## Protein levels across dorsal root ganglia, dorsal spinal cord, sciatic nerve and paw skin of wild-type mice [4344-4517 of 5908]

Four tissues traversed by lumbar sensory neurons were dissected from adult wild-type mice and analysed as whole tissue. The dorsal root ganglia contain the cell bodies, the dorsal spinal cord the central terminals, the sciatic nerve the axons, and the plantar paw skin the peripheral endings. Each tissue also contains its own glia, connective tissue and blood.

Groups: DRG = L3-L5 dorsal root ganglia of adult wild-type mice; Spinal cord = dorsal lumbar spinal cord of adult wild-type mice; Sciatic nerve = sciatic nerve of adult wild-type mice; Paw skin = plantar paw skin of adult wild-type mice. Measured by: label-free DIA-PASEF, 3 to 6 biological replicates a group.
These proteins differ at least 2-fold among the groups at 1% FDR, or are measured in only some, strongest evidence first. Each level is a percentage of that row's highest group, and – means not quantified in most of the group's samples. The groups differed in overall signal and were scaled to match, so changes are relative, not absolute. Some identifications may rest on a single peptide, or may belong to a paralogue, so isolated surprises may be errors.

| gene | DRG | Spinal cord | Sciatic nerve | Paw skin |
| --- | --- | --- | --- | --- |
| Clptm1l | 69 | 44 | 39 | 100 |
| Apmap | 100 | 86 | 46 | 56 |
| Tgoln1 | 100 | 39 | – | 62 |
| Ccdc43 | 37 | 67 | 100 | – |
| Snu13 | 100 | 94 | 41 | 60 |
| Tns2/Tns3 | 57 | 22 | 100 | 29 |
| Smarcd2 | 42 | – | 33 | 100 |
| Mark2 | 41 | 51 | 53 | 100 |
| Ppip5k1/Ppip5k2 | 70 | 82 | 100 | 35 |
| Zmynd11 | 33 | 36 | – | 100 |
| Sema4b | 44 | 78 | 100 | 58 |
| H2-Q10 | 32 | 58 | 100 | 52 |
| Rfc2 | 40 | 30 | 46 | 100 |
| Pdcd6ip | 84 | 48 | 72 | 100 |
| Hnrnpll | 100 | 66 | 48 | 77 |
| Cdc42 | 64 | 100 | 69 | 42 |
| Mtres1 | 40 | 100 | 41 | 49 |
| Dus3l | 100 | 46 | 57 | 86 |
| Stim2 | 93 | 100 | 48 | 94 |
| Sqstm1 | 100 | 44 | 28 | 35 |
| Esam | 83 | 43 | 100 | 57 |
| Abca5 | 58 | 100 | 42 | – |
| Nle1 | 43 | 35 | – | 100 |
| Reep3 | 34 | 36 | 44 | 100 |
| Med12 | 25 | – | – | 100 |
| Nme1/Nme2 | 49 | 81 | 100 | 52 |
| Bbox1 | – | 36 | – | 100 |
| Selenop | 36 | – | 100 | 55 |
| Nkain4 | 27 | 100 | – | – |
| Cnot4 | 100 | 37 | – | 96 |
| Elovl1 | 80 | 31 | – | 100 |
| Eif2b2 | 70 | 43 | 46 | 100 |
| Brk1 | 100 | – | 26 | – |
| Cmc2 | 61 | 100 | 33 | – |
| Efemp2 | 45 | – | 100 | 37 |
| Rhoa/Rhoc | 43 | 59 | 100 | 36 |
| Pik3cb | 38 | 100 | 64 | 74 |
| Ankle2 | 71 | 47 | 100 | 84 |
| Nol4l | 100 | 33 | – | – |
| Kcmf1 | 100 | 96 | 39 | – |
| Adcy2 | 41 | 100 | – | – |
| Pls1/Pls3 | 33 | 34 | 26 | 100 |
| Lmf2 | 100 | 42 | 39 | – |
| Nhsl2 | 20 | – | 100 | – |
| Apba2 | 49 | 100 | 33 | – |
| Gfer | 42 | 100 | 42 | – |
| Casq2 | – | – | 100 | 20 |
| Usp20 | 100 | 36 | – | – |
| Cpd | 100 | 80 | 46 | 83 |
| Acta1 | 14 | 34 | 100 | 54 |
| Snx33 | 42 | 100 | 81 | 100 |
| Plscr2 | 61 | 32 | 100 | – |
| Synrg | 63 | 100 | 46 | 81 |
| Psma1 | 67 | 59 | 47 | 100 |
| Acaa2 | 77 | 49 | 100 | 75 |
| Vps45 | 81 | 100 | 78 | 47 |
| Bbs2 | 100 | 40 | – | – |
| Psma3 | 67 | 67 | 47 | 100 |
| Mycbp | 100 | 30 | – | – |
| Tbxa2r | 26 | – | 100 | – |
| Sirt3 | 43 | 100 | 42 | – |
| Slc26a2 | 25 | – | – | 100 |
| Ift140 | 100 | 81 | 44 | 38 |
| Tspan15 | 67 | 34 | 100 | – |
| Spock2 | 100 | 44 | 57 | – |
| Mbnl2 | 100 | 9 | – | – |
| Hibadh | 48 | 100 | 40 | 69 |
| Pex10 | 100 | 28 | – | 85 |
| Cpt2 | 73 | 79 | 100 | 40 |
| Nfkb2 | 39 | – | 100 | 41 |
| Plpp2 | 23 | 66 | – | 100 |
| Chtop | 76 | 56 | 37 | 100 |
| Ltn1 | 100 | 74 | 47 | 55 |
| Zg16 | 24 | 100 | 45 | – |
| Brd2 | 71 | – | 33 | 100 |
| MINDY3 | 57 | 46 | 100 | 99 |
| Cttnbp2 | 52 | 100 | 41 | – |
| Lsm1 | 38 | 62 | 100 | – |
| Pfkm | 31 | 100 | 53 | 26 |
| Rab15 | 42 | 100 | 41 | 58 |
| Daam1/Daam2 | 35 | 100 | 71 | 49 |
| Lurap1 | 28 | 45 | 100 | – |
| Gsk3b | 100 | 97 | 72 | 45 |
| Wwp2 | 46 | 100 | 53 | 56 |
| Tmsb10 | 100 | – | 25 | – |
| Tsc2 | 44 | 100 | 65 | – |
| Vbp1 | 40 | 100 | 63 | 46 |
| Rbp4 | 29 | – | 100 | 43 |
| Man2b2 | 85 | 43 | 100 | 67 |
| Aars1 | 60 | 79 | 100 | 50 |
| Acox1 | 80 | 43 | 60 | 100 |
| Hscb | 37 | 100 | 71 | – |
| Hykk | 47 | 45 | 100 | – |
| Wnk2 | – | 100 | 42 | – |
| Mast4 | 31 | 42 | – | 100 |
| Manf | 93 | 100 | 54 | 40 |
| Ptdss1 | 100 | 41 | 93 | – |
| Lmnb1 | 86 | 48 | 100 | 98 |
| Ggcx | 51 | – | 36 | 100 |
| Ccdc136 | 34 | 100 | – | – |
| Lims2 | 31 | – | 100 | – |
| Cbx3 | 100 | 45 | 53 | 83 |
| Sec22b | 84 | 100 | 66 | 44 |
| Cmpk1 | 46 | 74 | 100 | 80 |
| Acot8 | 71 | 50 | 33 | 100 |
| Coq6 | 59 | 100 | 34 | 81 |
| Lrrc20 | 33 | 54 | 100 | 62 |
| Mmp2 | 35 | – | 100 | 96 |
| Crls1 | 100 | 24 | – | – |
| Trappc2l | 80 | 100 | 44 | 53 |
| Metap1 | 100 | 42 | 43 | 88 |
| Mdm1 | 25 | 100 | – | – |
| Slc12a7 | 100 | – | 44 | 40 |
| Mccc2 | 59 | 100 | 82 | 43 |
| Med24 | 88 | 34 | – | 100 |
| Hif1an | 100 | 74 | 35 | 43 |
| Map3k3 | 100 | – | 34 | 75 |
| Hid1 | 100 | 50 | 61 | – |
| Ppp4r4 | 44 | 100 | 62 | – |
| Tpcn1 | 88 | 88 | 100 | 38 |
| Pdpr | 58 | 100 | 42 | 86 |
| Fxyd2 | 100 | 59 | 69 | 33 |
| Sgtb | 100 | 45 | 87 | – |
| Rmdn3 | 61 | 100 | 72 | 44 |
| Ap4b1 | 100 | – | – | 31 |
| Seh1l | 54 | 100 | 44 | 70 |
| Actr3b | 44 | 100 | – | – |
| Mrpl9 | 100 | 82 | 40 | 81 |
| Cars2 | 64 | 100 | 60 | 41 |
| Inppl1 | 61 | 62 | 100 | 40 |
| Phactr4 | 38 | 76 | 82 | 100 |
| Arfgef3 | 100 | 67 | 49 | – |
| Scamp4 | – | 100 | – | 27 |
| Mocs1 | 100 | 45 | 49 | 93 |
| Nup50 | 51 | 35 | – | 100 |
| Lancl1 | 59 | 94 | 100 | 49 |
| Paox | 43 | 65 | 79 | 100 |
| Ring1 | 53 | 74 | 100 | 41 |
| Xylb | – | 37 | 100 | – |
| Rrm2b | 77 | 55 | 100 | 41 |
| Nkiras2 | 100 | 32 | 58 | 50 |
| Josd2 | – | 100 | 47 | – |
| Slc22a17 | 30 | 100 | – | – |
| Camsap3 | 46 | 87 | 48 | 100 |
| Aplp2 | 81 | 100 | 77 | 39 |
| Cope | 96 | 47 | 56 | 100 |
| Dync1i2 | 100 | 50 | 45 | 76 |
| Aebp1 | 41 | – | 100 | 80 |
| Ythdf1/Ythdf2/Ythdf3 | 100 | 38 | – | 39 |
| Arhgap27 | 42 | 80 | 54 | 100 |
| Ormdl1 | 37 | 29 | – | 100 |
| Tubgcp3 | 44 | 100 | 44 | 79 |
| Slc35b2 | 100 | 96 | 46 | 48 |
| Lzic | 44 | 48 | 100 | 49 |
| Rims3 | 64 | 100 | 47 | – |
| Morf4l2 | 52 | 26 | – | 100 |
| Spns1 | 100 | 36 | 66 | 35 |
| Mthfs | 25 | – | – | 100 |
| Inpp5b | 45 | 46 | 40 | 100 |
| Yars2 | 52 | 100 | 45 | 48 |
| Ipo9 | 54 | 81 | 100 | 45 |
| Alg3 | 50 | 27 | – | 100 |
| Ppcdc | 35 | 76 | 100 | – |
| Ccpg1 | 100 | – | – | 31 |
| Luc7l/Luc7l2 | 100 | 71 | 46 | 94 |
| Irf2bpl | 77 | 43 | 100 | 65 |
| Cand2 | 100 | – | 43 | 24 |
| Grik3 | 29 | 100 | – | – |
| Ifitm2 | 56 | 31 | 100 | 95 |
| Atp2a2 | 78 | 100 | 39 | 61 |
| Wrnip1 | 100 | 84 | – | 44 |
| Rps28 | 100 | 38 | 40 | 78 |
| Minpp1 | 36 | 100 | – | 65 |
| Gas2l3 | 35 | – | 100 | – |